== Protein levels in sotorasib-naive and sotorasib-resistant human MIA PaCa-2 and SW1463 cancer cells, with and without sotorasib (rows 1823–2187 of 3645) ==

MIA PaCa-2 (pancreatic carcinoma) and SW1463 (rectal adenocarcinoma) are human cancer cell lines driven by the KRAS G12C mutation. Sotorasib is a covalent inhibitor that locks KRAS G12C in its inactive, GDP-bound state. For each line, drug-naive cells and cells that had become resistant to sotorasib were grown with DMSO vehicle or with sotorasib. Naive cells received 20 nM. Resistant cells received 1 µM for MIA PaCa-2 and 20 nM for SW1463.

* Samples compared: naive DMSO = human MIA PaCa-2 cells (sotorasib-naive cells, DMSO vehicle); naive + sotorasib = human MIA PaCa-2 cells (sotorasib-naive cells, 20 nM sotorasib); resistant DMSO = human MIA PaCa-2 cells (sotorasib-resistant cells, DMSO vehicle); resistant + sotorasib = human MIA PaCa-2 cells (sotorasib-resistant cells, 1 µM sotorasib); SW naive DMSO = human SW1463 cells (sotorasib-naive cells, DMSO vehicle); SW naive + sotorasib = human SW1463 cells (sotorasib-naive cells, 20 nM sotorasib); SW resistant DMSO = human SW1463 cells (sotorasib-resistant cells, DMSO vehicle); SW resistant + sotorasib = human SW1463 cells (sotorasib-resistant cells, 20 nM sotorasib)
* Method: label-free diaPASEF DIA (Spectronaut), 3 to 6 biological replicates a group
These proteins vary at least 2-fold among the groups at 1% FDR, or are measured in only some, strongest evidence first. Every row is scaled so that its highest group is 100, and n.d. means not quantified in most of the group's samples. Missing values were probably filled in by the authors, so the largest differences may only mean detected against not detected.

gene,protein,naive DMSO,naive + sotorasib,resistant DMSO,resistant + sotorasib,SW naive DMSO,SW naive + sotorasib,SW resistant DMSO,SW resistant + sotorasib
SPPL2B,Signal peptide peptidase-like 2B,37,63,45,77,90,89,85,100
MCMBP,Mini-chromosome maintenance complex-binding protein,100,59,67,40,37,26,40,37
SH2D3A,SH2 domain-containing protein 3A,21,27,20,32,47,47,42,100
VRK2,Serine/threonine-protein kinase VRK2,63,76,74,100,31,23,35,35
PRR5,Proline-rich protein 5,32,32,34,39,100,63,83,95
CPNE8,Copine-8,71,94,52,100,21,25,24,21
PYGB,"Glycogen phosphorylase, brain form",98,100,75,85,36,31,30,36
GPT2,Alanine aminotransferase 2,57,25,56,30,97,59,88,100
OCRL,Inositol polyphosphate 5-phosphatase OCRL,59,92,62,100,38,31,32,37
TRIP10,Cdc42-interacting protein 4,100,97,100,84,34,40,42,37
GID4,Glucose-induced degradation protein 4 homolog,73,100,72,79,27,30,30,36
KLHL26,Kelch-like protein 26,77,100,99,76,27,23,32,38
RAD9A,Cell cycle checkpoint control protein RAD9A,32,31,34,28,82,100,78,70
ANKS1A,Ankyrin repeat and SAM domain-containing protein 1A,31,36,32,30,100,54,100,84
RASSF7,Ras association domain-containing protein 7,29,49,27,50,100,79,62,99
CYB5R3,NADH-cytochrome b5 reductase 3,54,67,59,100,39,35,34,41
TNFSF10,Tumor necrosis factor ligand superfamily member 10,17,65,16,100,16,31,19,12
CHST13,Carbohydrate sulfotransferase 13,21,19,19,32,49,31,84,100
CHAC2,Glutathione-specific gamma-glutamylcyclotransferase 2,100,74,78,55,38,35,27,28
ARL2,ADP-ribosylation factor-like protein 2,61,83,68,100,42,35,32,39
TUBGCP3,Gamma-tubulin complex component 3,29,32,29,31,85,58,100,87
PLXNA1,Plexin-A1,58,60,69,100,30,33,36,36
CCDC97,Coiled-coil domain-containing protein 97,100,66,70,58,33,30,39,34
DBT,"Lipoamide acyltransferase component of branched-chain alpha-keto acid dehydrogenase complex, mitochondrial",42,60,50,100,29,35,30,37
HJURP,Holliday junction recognition protein,71,39,100,33,31,39,38,31
PLCD1,"1-phosphatidylinositol 4,5-bisphosphate phosphodiesterase delta-1",43,35,41,35,78,74,69,100
HDAC2,Histone deacetylase 2,100,68,83,56,44,36,40,47
EIPR1,EARP and GARP complex-interacting protein 1,37,50,35,45,95,100,81,85
RAB43,Ras-related protein Rab-43,78,75,82,100,52,37,44,54
CDYL,Chromodomain Y-like protein,100,60,93,57,39,29,49,45
EBAG9,Receptor-binding cancer antigen expressed on SiSo cells,39,25,32,27,91,73,100,69
MEF2D,Myocyte-specific enhancer factor 2D,98,100,73,92,32,36,37,41
SOD2,"Superoxide dismutase [Mn], mitochondrial",12,13,15,22,19,100,22,19
HEXIM1,Protein HEXIM1,94,100,77,59,30,63,30,30
FANCI,Fanconi anemia group I protein,77,34,87,26,99,48,100,88
LY75,Lymphocyte antigen 75,41,38,45,42,84,100,69,87
SRSF3,Serine/arginine-rich splicing factor 3,88,53,100,56,30,35,30,31
CD109,CD109 antigen,81,78,61,100,29,33,28,31
RAPH1,Ras-associated and pleckstrin homology domains-containing protein 1,99,60,100,55,35,34,35,36
WARS1,"Tryptophan--tRNA ligase, cytoplasmic",41,63,38,100,28,31,24,26
CASP4,Caspase-4,39,34,37,31,91,79,100,96
PSD3,Pleckstrin and Sec7 domain containing 3,100,71,76,44,29,31,26,26
PDPK1,3-phosphoinositide-dependent protein kinase 1,30,35,32,33,100,74,74,86
NUDT18,8-oxo-dGDP phosphatase NUDT18,21,83,18,100,51,48,56,47
SDCBP2,Syntenin-2,40,34,41,42,63,96,90,100
BICDL2,BICD family-like cargo adapter 2,32,34,34,35,55,94,100,57
ARHGEF7,Rho guanine nucleotide exchange factor 7,43,54,41,54,96,92,100,97
STK32C,Serine/threonine-protein kinase 32C,72,100,85,74,26,34,26,25
RAD51,DNA repair protein RAD51 homolog 1,100,22,74,30,26,25,31,29
FOXRED2,FAD-dependent oxidoreductase domain-containing protein 2,39,46,57,100,17,21,18,17
NIP7,60S ribosome subunit biogenesis protein NIP7 homolog,100,56,90,50,33,27,30,32
TTC14,Tetratricopeptide repeat protein 14,100,46,88,55,46,43,36,26
CSNK2A2,Casein kinase II subunit alpha',100,93,88,89,53,33,50,50
LRIF1,Ligand-dependent nuclear receptor-interacting factor 1,80,59,100,70,26,31,28,28
LCOR,Ligand-dependent corepressor,43,32,38,38,100,66,74,84
TMSB10,Thymosin beta-10,82,50,100,61,12,80,17,19
PDK2,"[Pyruvate dehydrogenase (acetyl-transferring)] kinase isozyme 2, mitochondrial",24,36,23,37,54,100,47,56
RPL21,Large ribosomal subunit protein eL21,100,77,83,55,37,20,27,38
STAG1,Cohesin subunit SA-1,54,38,59,38,100,70,78,84
DLGAP5,Disks large-associated protein 5,100,52,96,38,29,28,32,29
ARHGEF37,Rho guanine nucleotide exchange factor 37,38,27,38,33,72,60,92,100
ACO1,Cytoplasmic aconitate hydratase,39,62,34,60,98,99,93,100
ACE,Angiotensin-converting enzyme,27,47,31,58,77,100,78,86
PPOX,Protoporphyrinogen oxidase,39,59,48,100,31,30,27,35
PPP1R16A,Protein phosphatase 1 regulatory subunit 16A,34,26,34,24,63,66,100,90
GALT,Galactose-1-phosphate uridylyltransferase,24,56,30,64,100,84,92,93
PLEKHO2,Pleckstrin homology domain-containing family O member 2,48,73,81,100,23,27,24,22
MYO5C,Unconventional myosin-Vc,26,31,27,29,71,52,56,100
SEPTIN10,Septin-10,92,89,100,95,42,41,38,35
ARL4C,ADP-ribosylation factor-like protein 4C,100,41,58,37,26,21,22,24
PRPS1,Ribose-phosphate pyrophosphokinase 1,100,91,78,99,38,36,34,38
AEN,Apoptosis-enhancing nuclease,87,26,100,26,28,29,23,21
DTX2,Probable E3 ubiquitin-protein ligase DTX2,30,30,28,33,63,62,100,96
SPRY1,Protein sprouty homolog 1,100,41,79,22,17,21,19,25
EMP3,Epithelial membrane protein 3,100,100,81,83,18,21,16,23
S100A13,Protein S100-A13,41,81,49,100,23,38,37,27
GNAI2,Guanine nucleotide-binding protein G(i) subunit alpha-2,77,100,70,88,37,40,38,48
PIAS1,E3 SUMO-protein ligase PIAS1,97,80,100,38,45,24,31,43
RPL17,Large ribosomal subunit protein uL22,99,75,100,56,29,28,28,37
DHTKD1,2-oxoadipate dehydrogenase complex component E1,76,88,79,100,35,29,27,38
PCBP4,Poly(rC)-binding protein 4,56,80,32,100,19,16,20,23
FBLIM1,Filamin-binding LIM protein 1,31,27,33,35,56,82,100,86
PURB,Transcriptional regulator protein Pur-beta,80,100,71,82,31,43,34,37
TECR,Very-long-chain enoyl-CoA reductase,83,96,75,100,37,23,44,48
WFS1,Wolframin,43,64,55,100,33,30,31,37
GSTT1,Glutathione S-transferase theta-1,26,54,25,60,78,75,67,100
GSTZ1,maleylacetoacetate isomerase,27,41,24,44,48,100,42,49
KLHL7,Kelch-like protein 7,77,87,68,100,35,29,38,40
CRADD,Death domain-containing protein CRADD,32,41,31,30,100,55,76,71
AGAP1,"ArfGAP with GTPase domain, ankyrin repeat and PH domain 1",32,41,29,38,98,65,99,100
CD81,CD81 antigen,23,24,23,30,76,75,75,100
RBPMS,RNA-binding protein with multiple splicing,30,44,31,51,71,59,100,70
MYG1,MYG1 exonuclease,23,20,20,20,37,100,34,39
UBE2C,Ubiquitin-conjugating enzyme E2 C,91,34,100,27,46,33,62,55
NUP210,Nuclear pore membrane glycoprotein 210,42,36,42,39,96,85,87,100
SNX3,Sorting nexin-3,92,100,82,99,42,38,40,42
YWHAZ,14-3-3 protein zeta/delta,16,17,13,17,30,100,29,31
CBR3,Carbonyl reductase [NADPH] 3,81,100,44,63,25,23,21,21
TSPAN31,Tetraspanin-31,15,33,15,36,63,69,100,87
MALT1,Mucosa-associated lymphoid tissue lymphoma translocation protein 1,53,86,59,100,26,26,35,28
OSBPL2,Oxysterol-binding protein-related protein 2,35,44,34,43,90,93,95,100
BAIAP2L1,BAR/IMD domain-containing adapter protein 2-like 1,44,32,56,39,95,72,100,97
TXN2,"Thioredoxin, mitochondrial",12,25,14,25,34,100,40,25
RPS28,Small ribosomal subunit protein eS28,92,52,100,40,20,34,17,27
BYSL,Bystin,100,65,99,64,43,42,41,42
NCAPG2,Condensin-2 complex subunit G2,98,50,100,40,43,32,36,36
S100P,Protein S100-P,27,26,25,27,47,62,100,48
GUK1,Guanylate kinase,37,59,44,69,83,77,94,100
TDRKH,Tudor and KH domain-containing protein,40,62,38,100,33,23,32,28
WDR74,WD repeat-containing protein 74,100,38,96,34,35,28,31,34
CERS2,Ceramide synthase 2,100,70,85,85,36,28,37,41
CENPX,Centromere protein X,66,46,100,48,24,39,36,26
ZNF706,Zinc finger protein 706,28,23,33,24,51,42,100,54
PHGDH,D-3-phosphoglycerate dehydrogenase,31,32,28,36,100,99,92,90
HCFC1,Host cell factor 1,98,78,100,81,45,51,39,40
RBM47,RNA-binding protein 47,32,41,19,32,100,68,79,78
SDSL,Serine dehydratase-like,35,67,34,58,77,100,71,70
TTYH2,Protein tweety homolog 2,32,58,37,100,23,23,18,22
NIPSNAP3A,Protein NipSnap homolog 3A,15,29,22,38,27,100,34,28
SIDT2,SID1 transmembrane family member 2,17,53,21,100,24,39,23,27
DHX16,Pre-mRNA-splicing factor ATP-dependent RNA helicase DHX16,100,65,95,69,52,46,46,44
HSPA5,Endoplasmic reticulum chaperone BiP,32,24,29,32,47,100,46,53
SPATS2L,SPATS2-like protein,100,72,90,63,43,38,48,46
PRKAR1A,cAMP-dependent protein kinase type I-alpha regulatory subunit,70,100,64,99,35,40,39,39
PLEKHA7,Pleckstrin homology domain-containing family A member 7,42,43,41,41,94,80,100,78
KDM6A,Lysine-specific demethylase 6A,40,35,39,36,100,57,77,91
ANKRD13A,Ankyrin repeat domain-containing protein 13A,31,60,35,74,98,100,89,95
CUL4A,Cullin-4A,42,44,44,44,95,77,100,98
ELL,RNA polymerase II elongation factor ELL,89,55,100,53,43,37,45,41
SEMG1,Semenogelin-1,25,23,23,30,45,39,100,56
PPP1R35,Protein phosphatase 1 regulatory subunit 35,33,24,100,23,17,27,26,17
KIFC1,Kinesin-like protein KIFC1,79,37,100,35,43,33,40,41
HSD17B2,17-beta-hydroxysteroid dehydrogenase type 2,29,20,26,22,57,34,60,100
SNX8,Sorting nexin-8,100,74,93,83,46,40,51,57
SLC35C2,Solute carrier family 35 member C2,18,16,21,15,100,23,79,96
FOXO3,Forkhead box protein O3,22,40,21,33,87,85,88,100
ST3GAL4,"CMP-N-acetylneuraminate-beta-galactosamide-alpha-2,3-sialyltransferase 4",56,22,80,100,16,29,22,16
HTATIP2,Protein HTATIP2,41,42,38,54,91,93,76,100
SLC30A9,"Proton-coupled zinc antiporter SLC30A9, mitochondrial",38,41,41,57,100,92,83,98
FDX2,"Ferredoxin-2, mitochondrial",22,15,16,36,31,69,100,48
ORC1,Origin recognition complex subunit 1,100,49,75,41,26,29,30,33
TOPBP1,DNA topoisomerase 2-binding protein 1,100,49,95,47,44,41,44,48
TRADD,Tumor necrosis factor receptor type 1-associated DEATH domain protein,24,80,21,100,27,29,24,30
SLC66A3,Solute carrier family 66 member 3,24,68,33,100,13,24,18,26
CORO7,Coronin-7,45,54,46,49,95,97,99,100
EIF6,Eukaryotic translation initiation factor 6,22,17,19,17,29,100,25,28
HNRNPDL,Heterogeneous nuclear ribonucleoprotein D-like,100,48,96,61,26,40,33,29
GALNS,N-acetylgalactosamine-6-sulfatase,49,57,59,100,31,36,38,34
ELAVL1,ELAV-like protein 1,100,73,95,73,35,37,38,36
GSTM3,Glutathione S-transferase Mu 3,35,66,29,67,100,91,85,90
TMBIM1,Protein lifeguard 3,97,74,67,100,26,20,22,88
DNASE2,Deoxyribonuclease-2-alpha,14,31,16,33,19,100,26,26
TDRD7,Tudor domain-containing protein 7,31,38,34,48,98,78,86,100
RPL23,Large ribosomal subunit protein uL14,100,78,94,66,34,40,33,40
SQSTM1,Sequestosome-1,29,33,32,48,54,77,100,91
HTRA1,Serine protease HTRA1,26,51,23,100,26,46,39,23
TRIM21,E3 ubiquitin-protein ligase TRIM21,30,64,35,60,100,87,82,100
MLKL,Mixed lineage kinase domain-like protein,40,53,34,38,97,80,100,87
CTNND1,Catenin delta-1,49,54,43,46,85,100,81,93
TMLHE,"Trimethyllysine dioxygenase, mitochondrial",30,62,44,96,90,68,94,100
VAT1,Synaptic vesicle membrane protein VAT-1 homolog,39,59,40,100,30,42,40,42
CELF2,CUGBP Elav-like family member 2,51,37,52,38,69,58,100,81
FBXW11,F-box/WD repeat-containing protein 11,100,65,86,62,40,39,37,42
LAMC2,Laminin subunit gamma-2,32,39,34,38,43,50,100,71
USP42,Ubiquitin carboxyl-terminal hydrolase 42,78,35,100,32,22,28,24,20
VANGL1,Vang-like protein 1,71,67,100,56,24,27,33,32
RELL1,RELT-like protein 1,69,41,100,33,18,25,27,31
STX7,Syntaxin-7,18,21,26,31,30,100,44,33
FEZ2,Fasciculation and elongation protein zeta-2,41,71,34,100,22,27,22,21
ZC3H18,Zinc finger CCCH-type containing 18,94,66,100,63,34,40,33,35
SNX19,Sorting nexin-19,57,76,64,100,30,29,25,30
OSBPL3,Oxysterol-binding protein-related protein 3,100,71,95,75,54,30,47,63
P3H2,Prolyl 3-hydroxylase 2,22,34,28,100,20,27,28,24
UBE2R2,Ubiquitin-conjugating enzyme E2 R2,17,14,19,14,21,100,22,25
AGK,"Acylglycerol kinase, mitochondrial",60,70,69,100,37,36,36,39
AKAP1,"A-kinase anchor protein 1, mitochondrial",43,31,49,32,75,100,93,75
FN3K,Fructosamine-3-kinase,27,61,27,100,29,43,32,37
XYLT2,Xylosyltransferase 2,57,71,74,100,29,26,23,29
EYA3,Protein phosphatase EYA3,54,43,56,36,100,81,89,86
METTL5,"Methyltransferase 5, N6-adenosine",50,41,40,20,84,59,100,73
TTC39A,Tetratricopeptide repeat protein 39A,33,41,31,52,87,72,100,96
GHITM,Growth hormone-inducible transmembrane protein,85,100,85,88,35,33,45,41
BICD2,Protein bicaudal D homolog 2,99,85,100,70,41,35,49,37
ABHD5,1-acylglycerol-3-phosphate O-acyltransferase ABHD5,66,100,66,81,16,26,24,25
PTPN2,Tyrosine-protein phosphatase non-receptor type 2,100,67,91,60,50,39,54,52
DNMT1,DNA (cytosine-5)-methyltransferase 1,93,46,100,39,49,35,50,41
EDC4,Enhancer of mRNA-decapping protein 4,100,89,91,76,45,44,44,40
SNX13,Sorting nexin-13,50,71,57,100,30,38,32,30
EXOC6B,Exocyst complex component 6B,49,84,51,100,36,35,34,38
CDC5L,Cell division cycle 5-like protein,94,53,100,56,37,35,37,33
PXK,PX domain-containing protein kinase-like protein,32,40,28,28,93,34,75,100
PRR5-ARHGAP8,PRR5-ARHGAP8 readthrough,29,30,26,33,79,44,100,77
PLGRKT,Plasminogen receptor (KT),27,34,20,22,67,36,57,100
GOLPH3L,Golgi phosphoprotein 3-like,40,49,37,49,99,100,86,97
RABEP2,Rab GTPase-binding effector protein 2,18,24,16,24,28,100,38,27
PNKD,Probable thioesterase PNKD,26,26,22,29,71,43,88,100
IMPDH1,Inosine-5'-monophosphate dehydrogenase 1,46,41,50,28,79,77,100,79
PIAS4,E3 SUMO-protein ligase PIAS4,100,81,97,59,36,30,34,46
CUL7,Cullin-7,39,100,38,77,33,40,37,36
MYC,Myc proto-oncogene protein,100,45,95,14,61,45,71,60
PRMT1,Protein arginine N-methyltransferase 1,100,84,87,64,45,47,44,41
SCOC,Short coiled-coil protein,21,36,36,40,18,100,61,24
DDX49,Probable ATP-dependent RNA helicase DDX49,100,53,86,46,41,30,36,38
STARD5,StAR-related lipid transfer protein 5,32,21,26,24,56,100,38,44
CEP55,Centrosomal protein of 55 kDa,59,42,100,43,26,23,31,23
CIRBP,Cold-inducible RNA-binding protein,100,71,90,66,32,69,33,31
ZC3H12A,Endoribonuclease ZC3H12A,44,27,45,31,100,49,51,69
TMEM43,Transmembrane protein 43,65,65,67,100,43,30,54,48
CWC25,Pre-mRNA-splicing factor CWC25 homolog,100,46,100,39,39,30,33,35
NDUFAF6,"NADH dehydrogenase (ubiquinone) complex I, assembly factor 6",35,39,42,44,83,59,93,100
ACAT1,"Acetyl-CoA acetyltransferase, mitochondrial",52,65,63,100,29,33,27,31
AQR,RNA helicase aquarius,100,61,90,56,41,34,35,39
GTF2H2,General transcription factor IIH subunit 2,100,82,99,98,48,41,45,47
CARHSP1,Calcium-regulated heat-stable protein 1,20,59,33,58,56,100,77,53
FKBP2,Peptidyl-prolyl cis-trans isomerase FKBP2,26,26,42,31,63,100,100,71
NFXL1,NF-X1-type zinc finger protein NFXL1,43,35,42,38,100,72,85,80
SDHD,"Succinate dehydrogenase [ubiquinone] cytochrome b small subunit, mitochondrial",100,80,78,49,32,36,16,25
SLC17A5,Sialin,28,52,29,100,18,21,18,24
PCGF6,Polycomb group RING finger protein 6,100,61,94,44,49,27,41,36
MTARC1,Mitochondrial amidoxime-reducing component 1,14,52,27,100,27,14,16,20
U2AF1,Splicing factor U2AF 35 kDa subunit,100,58,77,61,38,35,34,40
RPL27,Large ribosomal subunit protein eL27,100,81,83,58,32,26,28,42
ERLEC1,Endoplasmic reticulum lectin 1,35,41,40,52,91,100,81,100
NCK2,Cytoplasmic protein NCK2,29,28,37,38,74,100,78,87
MICAL1,[F-actin]-monooxygenase MICAL1,43,37,43,46,93,79,100,95
NMES1,Normal mucosa of esophagus-specific gene 1 protein,21,47,32,100,32,41,33,58
TSG101,Tumor susceptibility gene 101 protein,41,51,41,53,100,86,96,93
WASHC3,WASH complex subunit 3,31,44,32,40,62,100,64,63
TNFRSF21,Tumor necrosis factor receptor superfamily member 21,27,36,25,34,43,38,51,100
CNOT3,CCR4-NOT transcription complex subunit 3,51,38,47,34,88,100,82,73
SF3B1,Splicing factor 3B subunit 1,96,57,100,64,43,33,39,36
YWHAQ,14-3-3 protein theta,100,100,74,58,26,57,28,26
PLIN3,Perilipin-3,77,92,74,100,33,47,45,29
RRM1,Ribonucleoside-diphosphate reductase large subunit,95,100,87,68,53,36,49,49
SFPQ,Splicing factor proline and glutamine rich,100,67,100,67,44,38,40,42
GTF2H5,General transcription factor IIH subunit 5,62,62,100,79,16,14,29,16
IFIT2,Interferon-induced protein with tetratricopeptide repeats 2,16,30,18,100,17,15,15,19
SLC9A8,Sodium/hydrogen exchanger 8,47,29,52,31,96,82,75,100
ACTR1B,Beta-centractin,32,54,40,67,100,75,81,84
SRI,Sorcin,30,49,44,47,68,94,100,78
MEX3D,RNA-binding protein MEX3D,69,92,60,100,27,29,32,46
HNRNPL,Heterogeneous nuclear ribonucleoprotein L,100,63,94,64,39,37,35,40
FAHD2A,"Oxaloacetate tautomerase FAHD2A, mitochondrial",37,48,39,55,68,100,77,78
H6PD,GDH/6PGL endoplasmic bifunctional protein,29,48,35,100,29,28,31,34
IFRD1,Interferon-related developmental regulator 1,80,29,100,29,73,60,54,58
CCDC137,Coiled-coil domain-containing protein 137,84,48,100,47,28,27,34,24
RAB5A,Ras-related protein Rab-5A,44,42,37,44,77,100,73,88
CLCN2,Chloride channel protein 2,30,31,38,30,83,61,100,92
AGO2,Protein argonaute-2,55,49,54,45,94,81,97,100
IQGAP2,Ras GTPase-activating-like protein IQGAP2,32,32,32,37,100,62,58,73
NR3C1,Glucocorticoid receptor,28,41,32,100,19,27,21,18
TMEM263,Transmembrane protein 263,60,88,58,100,47,57,39,44
WIPI2,WD repeat domain phosphoinositide-interacting protein 2,77,100,66,96,36,37,41,47
ATP6AP1,V-type proton ATPase subunit S1,97,72,94,100,40,41,40,35
AKR1C4,Aldo-keto reductase family 1 member C4,35,39,34,42,84,95,82,100
SLC4A2,Anion exchange protein 2,96,95,91,100,27,30,36,35
REEP2,Receptor expression-enhancing protein 2,15,45,15,100,24,19,26,23
TCEA1,Transcription elongation factor A protein 1,35,34,36,23,63,100,63,55
FSD1,Fibronectin type III and SPRY domain-containing protein 1,60,100,83,79,25,29,22,27
FSCN1,Fascin,37,77,31,100,25,22,45,35
LRP1,Prolow-density lipoprotein receptor-related protein 1,29,26,30,37,45,100,41,47
SLC5A1,Sodium/glucose cotransporter 1,36,31,36,31,77,100,82,84
SLC25A4,ADP/ATP translocase 1,100,77,97,92,33,33,30,34
RASL11A,Ras-like protein family member 11A,19,43,20,60,29,88,44,100
DNTTIP1,Deoxynucleotidyltransferase terminal-interacting protein 1,100,53,86,43,34,32,31,37
PKN2,Serine/threonine-protein kinase N2,95,100,87,92,56,41,49,53
PRKAR2A,cAMP-dependent protein kinase type II-alpha regulatory subunit,35,39,37,42,63,100,66,72
RPF1,Ribosome production factor 1,100,45,78,35,31,23,30,27
DNAJB1,DnaJ homolog subfamily B member 1,96,90,100,72,38,43,47,49
RAB13,Ras-related protein Rab-13,64,85,65,100,47,45,34,48
EIF4A3,Eukaryotic initiation factor 4A-III,100,65,83,57,51,54,42,48
GINS2,DNA replication complex GINS protein PSF2,96,55,100,57,31,28,35,30
POLR1A,DNA-directed RNA polymerase I subunit RPA1,100,63,94,63,38,30,36,37
ZFR,Zinc finger RNA-binding protein,100,63,100,60,42,43,39,37
CORO1B,Coronin-1B,29,52,28,59,81,83,92,100
NFIA,Nuclear factor 1,40,35,43,39,100,89,89,86
GALK2,N-acetylgalactosamine kinase,43,46,39,39,84,100,78,65
DENND2D,DENN domain-containing protein 2D,37,36,39,41,83,78,73,100
SULT1C2,Sulfotransferase 1C2,29,25,30,31,100,58,65,95
MMAB,Corrinoid adenosyltransferase MMAB,27,34,26,50,65,100,66,62
NIFK,MKI67 FHA domain-interacting nucleolar phosphoprotein,100,44,86,43,31,25,31,29
POLR1E,DNA-directed RNA polymerase I subunit RPA49,100,51,98,50,36,24,35,30
SDHB,"Succinate dehydrogenase [ubiquinone] iron-sulfur subunit, mitochondrial",91,76,100,77,41,36,32,34
PPRC1,Peroxisome proliferator-activated receptor gamma coactivator-related protein 1,84,42,100,43,43,51,37,30
SLC16A10,Monocarboxylate transporter 10,38,27,18,21,100,33,59,77
SNX15,Sorting nexin-15,27,41,29,49,54,100,57,56
CPLX1,Complexin-1,19,18,19,18,48,85,100,48
PARP9,Protein mono-ADP-ribosyltransferase PARP9,33,79,37,85,69,51,72,100
RMDN1,Regulator of microtubule dynamics protein 1,41,39,44,38,82,79,100,96
CLCC1,Chloride channel CLIC-like protein 1,74,65,83,100,50,40,41,42
UGCG,Ceramide glucosyltransferase,67,75,81,100,21,16,26,31
TBC1D13,TBC1 domain family member 13,73,100,48,88,27,32,29,27
PARP12,Protein mono-ADP-ribosyltransferase PARP12,38,51,39,56,89,68,93,100
COX5B,"Cytochrome c oxidase subunit 5B, mitochondrial",28,39,49,56,67,99,100,68
MDN1,Midasin,100,65,94,53,43,28,41,39
BAIAP2L2,BAR/IMD domain-containing adapter protein 2-like 2,37,37,37,43,100,69,70,92
TRAPPC5,Trafficking protein particle complex subunit 5,87,100,87,98,38,30,45,38
ANTXR2,Anthrax toxin receptor 2,100,55,94,43,30,36,22,27
ABCA3,Phospholipid-transporting ATPase ABCA3,34,67,31,100,23,26,21,18
DUT,"Deoxyuridine 5'-triphosphate nucleotidohydrolase, mitochondrial",100,52,84,36,33,42,37,39
FXR1,RNA-binding protein FXR1,100,92,98,81,48,44,42,42
HMMR,Hyaluronan mediated motility receptor,100,41,90,30,45,33,46,40
PPFIBP2,Liprin-beta-2,30,38,28,33,96,86,86,100
GNG5,Guanine nucleotide-binding protein G(I)/G(S)/G(O) subunit gamma-5,99,72,100,76,52,36,45,45
AHCTF1,Protein ELYS,94,53,100,50,30,41,31,29
CYP4X1,Cytochrome P450 4X1,28,32,28,31,51,69,49,100
H1-5,Histone H1.5,100,40,60,25,20,34,24,15
CDK19,Cyclin-dependent kinase 19,58,100,28,33,15,21,16,20
PRAME,Melanoma antigen preferentially expressed in tumors,100,66,84,46,19,22,20,20
NAA20,N-alpha-acetyltransferase 20,49,47,43,32,100,61,84,84
THG1L,Probable tRNA(His) guanylyltransferase,35,35,40,32,99,80,85,100
PTK2,Focal adhesion kinase 1,30,42,42,37,79,69,100,89
JPT1,Jupiter microtubule associated homolog 1,68,61,100,52,22,66,50,24
SRSF9,Serine/arginine-rich splicing factor 9,96,64,100,56,32,22,32,31
MOV10,Helicase MOV-10,32,79,33,100,49,41,51,54
NSD3,Histone-lysine N-methyltransferase NSD3,77,61,100,57,35,31,35,33
TPRN,Taperin,54,35,61,37,77,56,100,95
SMTN,Smoothelin,43,30,60,34,100,63,84,68
NSD2,Histone-lysine N-methyltransferase NSD2,93,43,100,42,41,29,42,43
GINS3,DNA replication complex GINS protein PSF3,85,57,100,48,39,39,35,33
ZMYM4,Zinc finger MYM-type protein 4,96,94,84,100,44,37,38,46
RPL26,Large ribosomal subunit protein uL24,99,72,100,60,37,33,28,39
FOXK2,Forkhead box protein K2,87,59,100,64,42,32,41,35
OARD1,ADP-ribose glycohydrolase OARD1,34,50,35,48,100,94,84,96
ELAPOR1,Endosome/lysosome-associated apoptosis and autophagy regulator 1,28,33,28,33,54,100,41,56
GATAD2B,Transcriptional repressor p66-beta,89,55,100,53,52,33,57,47
IBA57,"Iron-sulfur cluster assembly factor IBA57, mitochondrial",34,29,38,47,74,100,82,80
GOLT1A,Vesicle transport protein GOT1A,40,19,40,20,100,25,55,64
MTSS2,Protein MTSS 2,50,70,60,100,31,36,44,35
ITSN1,Intersectin-1,60,78,84,100,33,36,42,34
TNK1,Non-receptor tyrosine-protein kinase TNK1,30,31,31,30,95,62,57,100
PIK3C2B,Phosphatidylinositol 4-phosphate 3-kinase C2 domain-containing subunit beta,34,47,35,43,91,90,100,91
DCAF15,DDB1- and CUL4-associated factor 15,100,31,76,18,28,21,28,26
CNKSR1,Connector enhancer of kinase suppressor of ras 1,36,28,29,25,100,89,83,93
PNO1,RNA-binding protein PNO1,100,62,87,53,50,35,38,44
RBMX2,"RNA-binding motif protein, X-linked 2",76,51,100,48,28,29,30,25
BAZ1A,Bromodomain adjacent to zinc finger domain protein 1A,100,50,91,46,38,29,33,32
CALML4,Calmodulin-like protein 4,33,35,35,36,50,72,100,63
TALDO1,Transaldolase,20,30,19,30,45,100,38,43
TRMT1,tRNA (guanine(26)-N(2))-dimethyltransferase,95,69,100,61,45,40,49,47
ZFAND5,AN1-type zinc finger protein 5,43,29,61,19,27,36,100,32
RPS14,Small ribosomal subunit protein uS11,100,86,96,68,41,47,38,52
DTNBP1,Dysbindin,38,48,41,47,79,81,100,100
POGLUT3,Protein O-glucosyltransferase 3,70,71,80,100,42,38,44,40
CCNH,Cyclin-H,99,77,100,78,58,39,61,48
ZWINT,Outer kinetochore KNL1 complex subunit ZWINT,56,34,100,39,32,22,47,29
HS1BP3,HCLS1-binding protein 3,34,75,28,100,70,98,72,77
MON1A,Vacuolar fusion protein MON1 homolog A,33,39,33,37,76,39,95,100
NBN,Nibrin,51,43,47,43,93,99,100,93
PSRC1,Proline/serine-rich coiled-coil protein 1,64,28,100,28,24,35,40,26
TMUB1,Transmembrane and ubiquitin-like domain-containing protein 1,54,39,44,36,75,100,74,83
KBTBD4,Kelch repeat and BTB domain-containing protein 4,34,49,37,45,100,78,81,100
MTHFD1L,formate--tetrahydrofolate ligase,87,37,91,35,95,90,99,100
ANKMY2,Ankyrin repeat and MYND domain-containing protein 2,28,46,24,45,80,60,92,100
CAMK1,Calcium/calmodulin-dependent protein kinase type 1,44,84,36,100,29,36,28,25
HMBS,Porphobilinogen deaminase,35,53,41,47,100,85,88,74
DPYSL5,Dihydropyrimidinase-related protein 5,46,76,73,100,26,34,28,27
ARFGAP2,ADP ribosylation factor GTPase activating protein 2,37,42,39,41,97,93,100,79
WDR77,Methylosome protein WDR77,53,46,44,29,93,100,75,56
GSN,Gelsolin,33,51,23,36,53,100,85,92
BOK,Bcl-2-related ovarian killer protein,32,33,44,100,29,26,30,28
SNX21,Sorting nexin-21,53,100,57,100,40,37,29,36
GINM1,Glycoprotein integral membrane protein 1,60,67,64,100,22,38,22,24
LAMB3,Laminin subunit beta-3,35,33,36,35,38,36,100,97
RASSF8,Ras association domain-containing protein 8,92,100,69,79,36,44,35,38